== Human SGBS adipocytes exposed to bisphenols, PPARγ ligands and an AKR1C1 inhibitor for 24 hours to 8 days [1-115 of 3933] ==

SGBS cells are a human preadipocyte strain from a patient with Simpson-Golabi-Behmel syndrome; they can be differentiated in culture into fat cells. The differentiated adipocytes were exposed to bisphenol A (BPA), bisphenol S (BPS), or their halogenated relatives tetrabromo- and tetrachlorobisphenol A and S, each at 10 nM or 10 µM, for 24 hours, 4 days or 8 days. Comparison conditions were the DMSO vehicle, the PPARγ agonist rosiglitazone, the PPARγ antagonist GW9662, and 3-bromo-5-phenylsalicylic acid, which inhibits the steroid-metabolising enzyme AKR1C1 (20α-hydroxysteroid dehydrogenase).

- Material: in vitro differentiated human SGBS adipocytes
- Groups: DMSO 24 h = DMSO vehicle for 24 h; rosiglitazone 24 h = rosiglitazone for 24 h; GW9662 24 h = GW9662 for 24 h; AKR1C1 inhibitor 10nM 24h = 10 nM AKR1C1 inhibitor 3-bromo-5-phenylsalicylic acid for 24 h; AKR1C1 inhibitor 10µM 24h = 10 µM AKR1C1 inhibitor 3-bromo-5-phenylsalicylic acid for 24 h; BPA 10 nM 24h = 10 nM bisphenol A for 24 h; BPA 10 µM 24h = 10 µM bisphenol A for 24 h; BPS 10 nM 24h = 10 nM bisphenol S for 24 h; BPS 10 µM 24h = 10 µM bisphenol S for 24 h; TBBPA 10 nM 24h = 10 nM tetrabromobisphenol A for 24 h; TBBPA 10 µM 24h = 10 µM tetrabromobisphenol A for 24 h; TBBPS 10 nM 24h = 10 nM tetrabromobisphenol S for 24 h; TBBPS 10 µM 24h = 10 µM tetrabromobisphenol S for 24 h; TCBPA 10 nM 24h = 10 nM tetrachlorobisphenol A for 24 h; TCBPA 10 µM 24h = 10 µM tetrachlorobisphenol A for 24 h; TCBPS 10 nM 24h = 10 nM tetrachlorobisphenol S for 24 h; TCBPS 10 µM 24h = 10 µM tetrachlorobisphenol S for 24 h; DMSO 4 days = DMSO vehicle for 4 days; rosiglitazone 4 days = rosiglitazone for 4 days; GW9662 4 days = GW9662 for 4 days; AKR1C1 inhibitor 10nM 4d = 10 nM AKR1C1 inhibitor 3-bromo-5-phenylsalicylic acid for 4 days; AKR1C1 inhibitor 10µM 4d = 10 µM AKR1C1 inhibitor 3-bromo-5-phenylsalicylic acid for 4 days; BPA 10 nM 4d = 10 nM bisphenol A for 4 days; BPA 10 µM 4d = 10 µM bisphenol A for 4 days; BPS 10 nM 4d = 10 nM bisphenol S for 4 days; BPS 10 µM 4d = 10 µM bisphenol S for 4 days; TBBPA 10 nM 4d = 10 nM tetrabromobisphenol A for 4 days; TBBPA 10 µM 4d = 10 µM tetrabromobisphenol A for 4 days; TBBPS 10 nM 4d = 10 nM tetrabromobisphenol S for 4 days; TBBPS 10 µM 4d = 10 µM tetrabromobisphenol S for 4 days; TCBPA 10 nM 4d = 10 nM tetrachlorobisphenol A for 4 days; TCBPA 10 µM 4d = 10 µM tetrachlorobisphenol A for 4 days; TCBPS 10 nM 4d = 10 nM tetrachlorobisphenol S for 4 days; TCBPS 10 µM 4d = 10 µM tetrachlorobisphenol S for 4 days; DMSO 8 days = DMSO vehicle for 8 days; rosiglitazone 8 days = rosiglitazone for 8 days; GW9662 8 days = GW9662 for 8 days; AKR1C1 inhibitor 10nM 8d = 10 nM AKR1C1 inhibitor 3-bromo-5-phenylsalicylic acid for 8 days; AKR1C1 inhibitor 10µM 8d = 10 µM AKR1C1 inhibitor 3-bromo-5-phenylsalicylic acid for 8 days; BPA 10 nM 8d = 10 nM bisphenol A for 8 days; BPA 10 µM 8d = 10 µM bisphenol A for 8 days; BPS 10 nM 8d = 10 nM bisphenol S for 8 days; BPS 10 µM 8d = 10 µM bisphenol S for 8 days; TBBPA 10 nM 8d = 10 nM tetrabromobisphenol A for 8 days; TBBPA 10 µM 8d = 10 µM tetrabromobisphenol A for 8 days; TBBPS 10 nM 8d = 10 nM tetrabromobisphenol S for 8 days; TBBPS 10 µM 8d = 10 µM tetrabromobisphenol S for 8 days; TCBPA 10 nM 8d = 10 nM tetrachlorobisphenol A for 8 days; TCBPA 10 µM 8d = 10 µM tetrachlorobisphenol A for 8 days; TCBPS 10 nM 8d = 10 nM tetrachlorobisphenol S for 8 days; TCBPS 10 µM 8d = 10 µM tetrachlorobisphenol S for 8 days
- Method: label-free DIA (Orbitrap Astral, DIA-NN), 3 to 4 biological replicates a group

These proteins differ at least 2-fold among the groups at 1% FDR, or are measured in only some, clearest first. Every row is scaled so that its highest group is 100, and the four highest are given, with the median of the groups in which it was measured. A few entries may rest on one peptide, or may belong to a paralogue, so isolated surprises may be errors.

GLUL (Glutamine synthetase): rosiglitazone 24 h (100), TCBPS 10 µM 24h (94), DMSO 24 h (89), TCBPS 10 nM 24h (88), median of 51 (60); IFRD1 (Interferon-related developmental regulator 1): TBBPA 10 µM 8d (100), TCBPA 10 µM 8d (33), TBBPA 10 µM 4d (24), TCBPA 10 nM 24h (18), median of 51 (3); FADS1 (Acyl-CoA (8-3)-desaturase): TBBPS 10 nM 4d (100), TBBPS 10 nM 8d (96), TCBPS 10 nM 4d (95), TBBPA 10 nM 4d (94), median of 51 (74); UCP1 (Mitochondrial brown fat uncoupling protein 1): rosiglitazone 8 days (100), TCBPS 10 µM 8d (92), TBBPS 10 µM 8d (75), rosiglitazone 4 days (48), median of 51 (14); TMEM164 (Transmembrane protein 164): BPS 10 µM 8d (100), AKR1C1 inhibitor 10µM 8d (96), TCBPS 10 µM 8d (95), TCBPS 10 nM 24h (93), median of 51 (76); AACS (Acetoacetyl-CoA synthetase): TCBPS 10 nM 8d (100), TBBPS 10 nM 8d (93), TCBPA 10 nM 8d (90), TBBPA 10 nM 8d (83), median of 51 (46); LPCAT3 (Lysophospholipid acyltransferase 5): TCBPS 10 µM 8d (100), rosiglitazone 8 days (94), TCBPS 10 µM 4d (82), TCBPS 10 µM 24h (82), median of 51 (69); THRSP (Thyroid hormone-inducible hepatic protein): TBBPS 10 µM 8d (100), TCBPS 10 µM 8d (88), rosiglitazone 8 days (77), BPA 10 µM 24h (72), median of 51 (38); ABHD2 (Monoacylglycerol lipase ABHD2): TCBPA 10 µM 8d (100), TBBPA 10 µM 8d (72), TCBPA 10 µM 4d (57), TBBPA 10 µM 4d (44), median of 49 (6); KLHL31 (Kelch-like protein 31): rosiglitazone 8 days (100), TCBPS 10 µM 8d (80), TBBPS 10 µM 8d (80), TBBPS 10 µM 4d (65), median of 50 (19); OASL (2'-5'-oligoadenylate synthase-like protein): rosiglitazone 8 days (100), rosiglitazone 4 days (89), rosiglitazone 24 h (56), TBBPS 10 µM 8d (44), median of 51 (11); CYP1B1 (Cytochrome P450 1B1): TCBPA 10 µM 8d (100), TBBPA 10 µM 8d (97), TCBPA 10 µM 4d (72), TBBPA 10 µM 4d (59), median of 51 (15); GDF15 (Growth/differentiation factor 15): TBBPA 10 µM 8d (100), TCBPA 10 µM 8d (41), TBBPA 10 µM 4d (26), TCBPA 10 µM 4d (20), median of 51 (7); RAB38 (Ras-related protein Rab-38): TBBPA 10 µM 8d (100), TCBPA 10 µM 8d (96), TBBPA 10 µM 4d (31), TCBPA 10 µM 4d (20), median of 46 (8); S100A10 (Protein S100-A10): AKR1C1 inhibitor 10nM 24h (100), BPS 10 µM 24h (84), AKR1C1 inhibitor 10µM 24h (83), TBBPS 10 µM 8d (82), median of 51 (57); KLHDC7A (Kelch domain-containing protein 7A): rosiglitazone 8 days (100), TCBPS 10 µM 8d (71), BPS 10 µM 8d (66), rosiglitazone 4 days (66), median of 51 (30); ANGPTL8 (Angiopoietin-like protein 8): TCBPS 10 µM 8d (100), TBBPS 10 µM 8d (93), BPS 10 µM 8d (91), TCBPS 10 µM 4d (83), median of 51 (49); ADIPOR2 (Adiponectin receptor protein 2): TCBPS 10 µM 8d (100), TBBPS 10 µM 8d (93), BPS 10 µM 8d (91), AKR1C1 inhibitor 10µM 8d (85), median of 51 (42); OSGIN1 (Oxidative stress-induced growth inhibitor 1): TBBPA 10 µM 8d (100), TBBPS 10 µM 24h (24), TCBPA 10 nM 24h (22), TCBPA 10 µM 8d (22), median of 49 (8); RAB19 (Ras-related protein Rab-19): rosiglitazone 8 days (100), TBBPS 10 µM 8d (62), rosiglitazone 4 days (60), TBBPS 10 µM 4d (59), median of 47 (16); PCK1 (Phosphoenolpyruvate carboxykinase, cytosolic [GTP]): rosiglitazone 8 days (100), rosiglitazone 4 days (94), rosiglitazone 24 h (73), TBBPS 10 µM 8d (69), median of 51 (24); EFEMP1 (EGF-containing fibulin-like extracellular matrix protein 1): TBBPA 10 µM 8d (100), TCBPA 10 µM 8d (74), TCBPA 10 µM 4d (33), TBBPA 10 µM 4d (21), median of 51 (7).
RRN3 (RNA polymerase I-specific transcription initiation factor RRN3): DMSO 24 h (100), rosiglitazone 24 h (59), GW9662 24 h (47), rosiglitazone 8 days (30), median of 51 (9); CYP4F22 (Ultra-long-chain fatty acid omega-hydroxylase): DMSO 8 days (100), TCBPS 10 nM 8d (96), TBBPS 10 nM 8d (94), TBBPA 10 nM 8d (93), median of 51 (20); LAPTM4A (Lysosomal-associated transmembrane protein 4A): TBBPA 10 µM 8d (100), TCBPA 10 µM 8d (22), TBBPA 10 µM 4d (18), TCBPA 10 µM 4d (17), median of 51 (11); PANK3 (Pantothenate kinase 3): TCBPS 10 µM 8d (100), AKR1C1 inhibitor 10µM 8d (95), BPS 10 µM 8d (94), GW9662 8 days (81), median of 51 (66); ATP5IF1 (ATPase inhibitor, mitochondrial): TBBPA 10 µM 8d (100), TCBPA 10 µM 8d (87), TCBPA 10 nM 8d (86), BPA 10 nM 4d (79), median of 51 (69); ATP1A2 (Sodium/potassium-transporting ATPase subunit alpha-2): TBBPS 10 nM 8d (100), TCBPS 10 nM 8d (99), DMSO 8 days (93), TBBPA 10 nM 8d (90), median of 48 (19); ATP5MC3 (ATP synthase F(0) complex subunit C3, mitochondrial): BPS 10 nM 4d (100), TCBPA 10 nM 4d (94), TBBPA 10 nM 4d (94), BPS 10 µM 4d (88), median of 51 (49); OLFM2 (Noelin-2): TBBPS 10 nM 8d (100), TBBPA 10 nM 8d (93), TCBPS 10 nM 8d (90), AKR1C1 inhibitor 10nM 8d (86), median of 51 (51); SREBF1 (Sterol regulatory element-binding protein 1): GW9662 24 h (100), BPA 10 µM 24h (98), DMSO 24 h (97), AKR1C1 inhibitor 10µM 8d (96), median of 51 (78); FADS2 (Acyl-CoA 6-desaturase): BPA 10 nM 24h (100), DMSO 4 days (99), TCBPA 10 µM 24h (99), TBBPS 10 nM 24h (97), median of 51 (81); TIMP1 (Metalloproteinase inhibitor 1): TBBPA 10 µM 8d (100), TCBPA 10 µM 8d (44), TCBPA 10 µM 4d (29), TBBPA 10 µM 4d (28), median of 51 (16); FAR2 (Fatty acyl-CoA reductase 2): rosiglitazone 24 h (100), rosiglitazone 4 days (85), rosiglitazone 8 days (80), BPS 10 µM 24h (77), median of 51 (31); CHI3L1 (Chitinase-3-like protein 1): TCBPS 10 nM 8d (100), TBBPS 10 nM 8d (96), TCBPA 10 nM 8d (81), BPS 10 nM 8d (71), median of 51 (24); IL1B (Interleukin-1 beta): rosiglitazone 8 days (100), rosiglitazone 4 days (64), TCBPS 10 µM 8d (62), TBBPS 10 µM 8d (57), median of 46 (13); STON1 (Stonin-1): rosiglitazone 8 days (100), TBBPS 10 µM 8d (83), rosiglitazone 4 days (69), rosiglitazone 24 h (63), median of 51 (33); ENDOG (Endonuclease G, mitochondrial): TBBPS 10 µM 24h (100), BPS 10 nM 24h (98), BPA 10 nM 24h (97), DMSO 24 h (97), median of 51 (82); OAS1 (2'-5'-oligoadenylate synthase 1): rosiglitazone 4 days (100), rosiglitazone 24 h (82), rosiglitazone 8 days (73), TBBPS 10 µM 4d (70), median of 51 (26); KLHL25 (Kelch-like protein 25): rosiglitazone 8 days (100), TBBPS 10 µM 4d (94), rosiglitazone 4 days (89), TBBPS 10 µM 8d (88), median of 51 (47); GLYAT (Glycine N-acyltransferase): AKR1C1 inhibitor 10nM 8d (100), TCBPA 10 nM 8d (89), TCBPS 10 nM 8d (83), TBBPA 10 nM 8d (83), median of 51 (15); SGK2 (Serine/threonine-protein kinase Sgk2): rosiglitazone 8 days (100), rosiglitazone 4 days (80), TBBPS 10 µM 8d (70), TCBPS 10 µM 8d (69), median of 51 (30); CIDEC (Lipid transferase CIDEC): TBBPS 10 µM 4d (100), TBBPS 10 µM 24h (100), TCBPS 10 µM 24h (98), rosiglitazone 24 h (97), median of 51 (68); HERPUD1 (Homocysteine-responsive endoplasmic reticulum-resident ubiquitin-like domain member 1 protein): TBBPA 10 µM 8d (100), TBBPA 10 µM 4d (47), TBBPA 10 µM 24h (40), TCBPA 10 µM 8d (38), median of 51 (12).
TMEM53 (Transmembrane protein 53): rosiglitazone 8 days (100), rosiglitazone 4 days (73), TCBPS 10 µM 8d (66), BPS 10 µM 8d (60), median of 51 (48); SEC11C (Signal peptidase complex catalytic subunit SEC11C): TBBPA 10 µM 8d (100), TCBPA 10 µM 8d (46), TBBPA 10 µM 4d (30), TCBPA 10 µM 4d (28), median of 51 (12); CYP17A1 (Steroid 17-alpha-hydroxylase/17,20 lyase): BPA 10 µM 4d (100), BPA 10 µM 8d (86), BPS 10 µM 8d (45), BPS 10 µM 4d (34), median of 38 (14); CHPT1 (Cholinephosphotransferase 1): rosiglitazone 4 days (100), rosiglitazone 8 days (94), TCBPS 10 nM 24h (86), DMSO 24 h (83), median of 50 (60); KLB (Beta-klotho): TBBPS 10 µM 4d (100), TBBPS 10 µM 8d (97), rosiglitazone 8 days (92), rosiglitazone 4 days (91), median of 51 (69); IDI1 (Isopentenyl-diphosphate Delta-isomerase 1): BPA 10 µM 24h (100), TBBPA 10 nM 24h (93), TCBPA 10 µM 24h (92), rosiglitazone 24 h (92), median of 51 (65); PEG10 (Retrotransposon-derived protein PEG10): TBBPS 10 µM 4d (100), TBBPS 10 µM 8d (90), BPS 10 µM 8d (77), AKR1C1 inhibitor 10µM 4d (74), median of 51 (55); CLGN (Calmegin): TBBPA 10 µM 8d (100), TCBPA 10 µM 8d (99), TBBPA 10 µM 4d (60), TCBPA 10 µM 4d (53), median of 51 (12); APOL6 (Apolipoprotein L6): rosiglitazone 24 h (100), rosiglitazone 8 days (72), rosiglitazone 4 days (59), AKR1C1 inhibitor 10µM 24h (54), median of 51 (23); CEBPA (CCAAT/enhancer-binding protein alpha): rosiglitazone 24 h (100), rosiglitazone 4 days (80), rosiglitazone 8 days (79), TBBPS 10 µM 24h (78), median of 51 (50); SV2A (Synaptic vesicle glycoprotein 2A): rosiglitazone 8 days (100), TBBPS 10 µM 8d (86), TBBPS 10 µM 4d (81), rosiglitazone 4 days (79), median of 51 (23); CHI3L2 (Chitinase-3-like protein 2): BPA 10 µM 8d (100), rosiglitazone 8 days (81), AKR1C1 inhibitor 10nM 8d (79), BPA 10 nM 8d (76), median of 51 (36); CYRIA (CYFIP-related Rac1 interactor A): TCBPS 10 nM 8d (100), TBBPS 10 nM 8d (99), DMSO 8 days (97), TBBPA 10 nM 8d (85), median of 51 (39); CYP4F11 (Cytochrome P450 4F11): TBBPA 10 µM 8d (100), TCBPA 10 µM 8d (64), TCBPA 10 µM 4d (24), TBBPA 10 µM 4d (23), median of 28 (8); CLU (Clusterin): TCBPS 10 nM 8d (100), TBBPS 10 nM 8d (96), DMSO 8 days (95), BPS 10 nM 8d (93), median of 51 (28); MARCO (Macrophage receptor MARCO): DMSO 24 h (100), TCBPA 10 nM 4d (95), TBBPA 10 nM 4d (91), BPS 10 nM 24h (90), median of 51 (63); COL1A1 (Collagen alpha-1(I) chain): BPA 10 nM 4d (100), AKR1C1 inhibitor 10nM 24h (100), AKR1C1 inhibitor 10nM 4d (97), BPA 10 nM 8d (95), median of 51 (80); FCN1 (Ficolin-1): rosiglitazone 8 days (100), TBBPS 10 µM 8d (60), rosiglitazone 4 days (60), TCBPS 10 µM 8d (56), median of 51 (16); AURKAIP1 (Small ribosomal subunit protein mS38): BPS 10 nM 4d (100), TBBPS 10 µM 4d (95), TBBPS 10 nM 4d (95), TBBPA 10 µM 4d (93), median of 51 (67); MGP (Matrix Gla protein): BPS 10 nM 8d (100), TCBPA 10 nM 8d (70), TCBPS 10 nM 8d (63), BPA 10 nM 8d (57), median of 51 (21); RND3 (Rho-related GTP-binding protein RhoE): TBBPA 10 µM 8d (100), TCBPA 10 µM 8d (38), TCBPA 10 nM 24h (19), TBBPA 10 µM 4d (19), median of 51 (12); TPM4 (Tropomyosin alpha-4 chain): BPA 10 nM 8d (100), AKR1C1 inhibitor 10nM 24h (77), GW9662 24 h (71), TCBPS 10 nM 8d (70), median of 51 (23).
ADH4 (All-trans-retinol dehydrogenase [NAD(+)] ADH4): BPS 10 µM 8d (100), AKR1C1 inhibitor 10nM 8d (76), TCBPA 10 nM 8d (74), TCBPS 10 nM 8d (61), median of 48 (21); RHBDD2 (Rhomboid domain-containing protein 2): TCBPS 10 µM 8d (100), AKR1C1 inhibitor 10nM 8d (89), AKR1C1 inhibitor 10µM 8d (86), TBBPS 10 µM 8d (85), median of 50 (69); LPL (Lipoprotein lipase): TBBPS 10 µM 8d (100), TBBPS 10 µM 4d (94), rosiglitazone 8 days (80), rosiglitazone 4 days (68), median of 51 (26); MCRIP2 (MAPK regulated corepressor interacting protein 2): rosiglitazone 8 days (100), rosiglitazone 4 days (93), TBBPS 10 µM 24h (83), TBBPS 10 µM 8d (81), median of 51 (44); FABP7 (Fatty acid-binding protein, brain): TCBPS 10 nM 8d (100), TCBPA 10 nM 8d (97), TBBPS 10 nM 8d (95), DMSO 8 days (92), median of 51 (36); SF3B4 (Splicing factor 3B subunit 4): TCBPS 10 µM 24h (100), TBBPS 10 µM 24h (99), BPS 10 nM 24h (98), BPA 10 nM 24h (91), median of 51 (39); PTX3 (Pentraxin-related protein PTX3): TBBPA 10 µM 8d (100), TCBPA 10 µM 8d (60), TBBPA 10 µM 4d (54), TCBPA 10 µM 4d (49), median of 51 (24); PANK1 (Pantothenate kinase 1): AKR1C1 inhibitor 10µM 8d (100), BPS 10 µM 8d (90), TCBPS 10 µM 8d (88), TCBPS 10 nM 8d (84), median of 51 (60); MTHFD2 (Bifunctional methylenetetrahydrofolate dehydrogenase/cyclohydrolase, mitochondrial): TCBPA 10 µM 8d (100), TBBPA 10 µM 8d (95), TBBPA 10 µM 4d (89), TCBPA 10 µM 4d (82), median of 51 (19); ACSL4 (Long-chain-fatty-acid--CoA ligase 4): rosiglitazone 8 days (100), rosiglitazone 4 days (63), rosiglitazone 24 h (51), TBBPS 10 µM 8d (47), median of 51 (28); SRXN1 (Sulfiredoxin-1): TBBPA 10 µM 8d (100), TCBPA 10 µM 8d (47), TBBPA 10 µM 4d (31), TBBPS 10 µM 8d (23), median of 51 (14); SERPINB2 (Plasminogen activator inhibitor 2): TBBPA 10 µM 8d (100), GW9662 8 days (79), TCBPA 10 µM 8d (69), GW9662 4 days (39), median of 51 (18); SCD (Stearoyl-CoA desaturase): DMSO 24 h (100), rosiglitazone 24 h (99), rosiglitazone 8 days (94), rosiglitazone 4 days (92), median of 51 (69); G0S2 (G0/G1 switch protein 2): TCBPA 10 µM 4d (100), AKR1C1 inhibitor 10µM 24h (97), rosiglitazone 8 days (94), DMSO 8 days (89), median of 51 (71); CYGB (Cytoglobin): TCBPS 10 nM 8d (100), TBBPS 10 nM 8d (92), TCBPA 10 nM 8d (87), DMSO 8 days (82), median of 51 (20); FGF2 (Fibroblast growth factor 2): TBBPA 10 µM 8d (100), TCBPA 10 µM 8d (86), TCBPA 10 µM 4d (51), TBBPA 10 µM 4d (47), median of 51 (18); ELOVL6 (Very long chain fatty acid elongase 6): DMSO 8 days (100), rosiglitazone 8 days (89), DMSO 4 days (88), rosiglitazone 24 h (85), median of 51 (69); GSTA2/GSTA1 (Glutathione S-transferase A2): rosiglitazone 8 days (100), TCBPS 10 nM 8d (32), AKR1C1 inhibitor 10nM 8d (28), TBBPS 10 nM 8d (28), median of 49 (14); NDUFA4L2 (NADH dehydrogenase [ubiquinone] 1 alpha subcomplex subunit 4-like 2): TCBPA 10 µM 8d (100), TCBPA 10 µM 4d (79), TBBPA 10 µM 4d (58), TBBPA 10 µM 8d (36), median of 51 (19); AHNAK (Neuroblast differentiation-associated protein AHNAK): AKR1C1 inhibitor 10nM 8d (100), BPA 10 nM 8d (100), DMSO 8 days (99), BPS 10 nM 8d (95), median of 51 (68); TIMP4 (Metalloproteinase inhibitor 4): BPA 10 µM 8d (100), TCBPS 10 nM 8d (92), BPA 10 nM 8d (85), TBBPS 10 nM 8d (82), median of 51 (40); ANGPTL4 (Angiopoietin-related protein 4): rosiglitazone 8 days (100), rosiglitazone 4 days (98), rosiglitazone 24 h (92), TBBPS 10 µM 24h (78), median of 51 (26).
MMD (Monocyte to macrophage differentiation factor): rosiglitazone 4 days (100), rosiglitazone 8 days (85), TCBPS 10 µM 24h (83), TBBPS 10 µM 8d (83), median of 51 (36); GPAM (Glycerol-3-phosphate acyltransferase 1, mitochondrial): GW9662 8 days (100), DMSO 8 days (97), DMSO 24 h (93), TBBPS 10 nM 8d (89), median of 51 (78); KANK1 (KN motif and ankyrin repeat domain-containing protein 1): rosiglitazone 8 days (100), rosiglitazone 24 h (96), rosiglitazone 4 days (94), TBBPS 10 µM 4d (90), median of 51 (60); GSTA4 (Glutathione S-transferase A4): BPA 10 nM 8d (100), BPS 10 µM 8d (99), BPA 10 µM 8d (98), TCBPA 10 nM 8d (98), median of 51 (52); CD14 (Monocyte differentiation antigen CD14): rosiglitazone 8 days (100), TCBPS 10 µM 8d (91), TBBPS 10 µM 8d (58), BPS 10 µM 8d (45), median of 51 (22); SLC7A11 (Cystine/glutamate transporter): TBBPA 10 µM 8d (100), TCBPA 10 µM 8d (47), TCBPA 10 µM 4d (42), TBBPA 10 µM 4d (37), median of 51 (15); PDK4 ([Pyruvate dehydrogenase (acetyl-transferring)] kinase isozyme 4, mitochondrial): rosiglitazone 8 days (100), rosiglitazone 24 h (88), TBBPS 10 µM 4d (77), rosiglitazone 4 days (74), median of 51 (25); SLC2A5 (Solute carrier family 2, facilitated glucose transporter member 5): DMSO 8 days (100), AKR1C1 inhibitor 10µM 8d (93), TBBPS 10 nM 8d (92), BPS 10 µM 8d (90), median of 51 (57); DCLK2 (Serine/threonine-protein kinase DCLK2): TBBPA 10 µM 8d (100), TBBPA 10 µM 4d (71), TCBPA 10 µM 8d (68), TCBPA 10 µM 4d (46), median of 51 (18); MBOAT7 (Membrane-bound acylglycerophosphatidylinositol O-acyltransferase MBOAT7): TBBPS 10 nM 8d (100), TCBPS 10 nM 8d (97), TBBPA 10 nM 8d (96), BPA 10 µM 8d (96), median of 51 (68); C15orf61 (Uncharacterized protein C15orf61): TBBPA 10 µM 8d (100), TCBPA 10 µM 8d (84), TCBPA 10 µM 4d (60), TBBPA 10 µM 4d (56), median of 51 (17); TNFRSF10B (Tumor necrosis factor receptor superfamily member 10B): TBBPA 10 µM 8d (100), TCBPA 10 µM 8d (32), TBBPA 10 µM 4d (21), rosiglitazone 8 days (18), median of 51 (15); SUMF2 (Inactive C-alpha-formylglycine-generating enzyme 2): BPS 10 nM 4d (100), TCBPS 10 µM 4d (99), TCBPS 10 nM 4d (98), TBBPS 10 µM 4d (96), median of 51 (70); ABCC6 (ATP-binding cassette sub-family C member 6): BPS 10 µM 8d (100), AKR1C1 inhibitor 10µM 8d (98), TBBPS 10 nM 8d (97), TBBPA 10 nM 8d (93), median of 51 (69); RSC1A1 (Regulatory solute carrier protein family 1 member 1): rosiglitazone 8 days (100), rosiglitazone 4 days (80), TBBPS 10 µM 4d (74), TBBPS 10 µM 8d (74), median of 51 (43); MID1IP1 (Mid1-interacting protein 1): BPA 10 µM 24h (100), BPA 10 nM 24h (75), TCBPA 10 nM 4d (73), DMSO 4 days (66), median of 51 (49); MTG2 (Mitochondrial ribosome-associated GTPase 2): rosiglitazone 8 days (100), TCBPS 10 µM 8d (96), TCBPS 10 µM 4d (91), BPS 10 µM 8d (91), median of 51 (71); CES1 (Liver carboxylesterase 1): BPA 10 µM 8d (100), GW9662 8 days (95), TBBPA 10 nM 8d (90), BPA 10 nM 8d (89), median of 51 (32); CES1P1 (Putative inactive carboxylesterase 4): BPA 10 µM 8d (100), TBBPA 10 nM 8d (96), BPA 10 nM 8d (94), GW9662 8 days (93), median of 51 (34); PHKG1 (Phosphorylase b kinase gamma catalytic chain, skeletal muscle/heart isoform): TCBPS 10 nM 8d (100), TBBPS 10 nM 8d (93), DMSO 8 days (91), TBBPA 10 nM 8d (90), median of 51 (30); MRAP (Melanocortin-2 receptor accessory protein): rosiglitazone 24 h (100), rosiglitazone 8 days (97), rosiglitazone 4 days (80), TBBPS 10 µM 24h (67), median of 51 (36); NIBAN1 (Protein Niban 1): TBBPA 10 µM 8d (100), TCBPA 10 µM 8d (98), TCBPA 10 µM 4d (54), TBBPA 10 µM 4d (52), median of 51 (14).
TPM2 (Tropomyosin beta chain): BPA 10 nM 8d (100), AKR1C1 inhibitor 10nM 24h (96), GW9662 24 h (91), BPA 10 nM 24h (82), median of 51 (41); FLRT2 (Leucine-rich repeat transmembrane protein FLRT2): TBBPA 10 µM 8d (100), TCBPA 10 µM 8d (58), TBBPA 10 µM 4d (37), TCBPA 10 µM 4d (35), median of 51 (19); COL3A1 (Collagen alpha-1(III) chain): BPA 10 µM 8d (100), BPA 10 nM 8d (84), AKR1C1 inhibitor 10nM 8d (77), BPS 10 nM 8d (75), median of 51 (46); PLIN5 (Perilipin-5): TBBPS 10 µM 8d (100), TBBPS 10 µM 4d (94), rosiglitazone 8 days (90), TBBPS 10 µM 24h (78), median of 51 (31); PEX11G (Peroxisomal membrane protein 11C): rosiglitazone 8 days (100), AKR1C1 inhibitor 10µM 8d (98), TBBPS 10 nM 8d (97), AKR1C1 inhibitor 10nM 8d (96), median of 51 (76).

UCP1 and the glyceroneogenic enzyme PCK1 are highest after 8 days of rosiglitazone, in line with PPARγ activation promoting a thermogenic, brown-like programme in these cells. Stress-responsive proteins GDF15 and OSGIN1, together with the lysosomal proteins LAMP1 and LAPTM4A, are highest after 8 days at 10 µM tetrabromobisphenol A, suggesting a cellular stress response at that dose and duration. The four replicates per condition are separate cultures of a single cell strain from one donor, so they do not capture variation between individuals.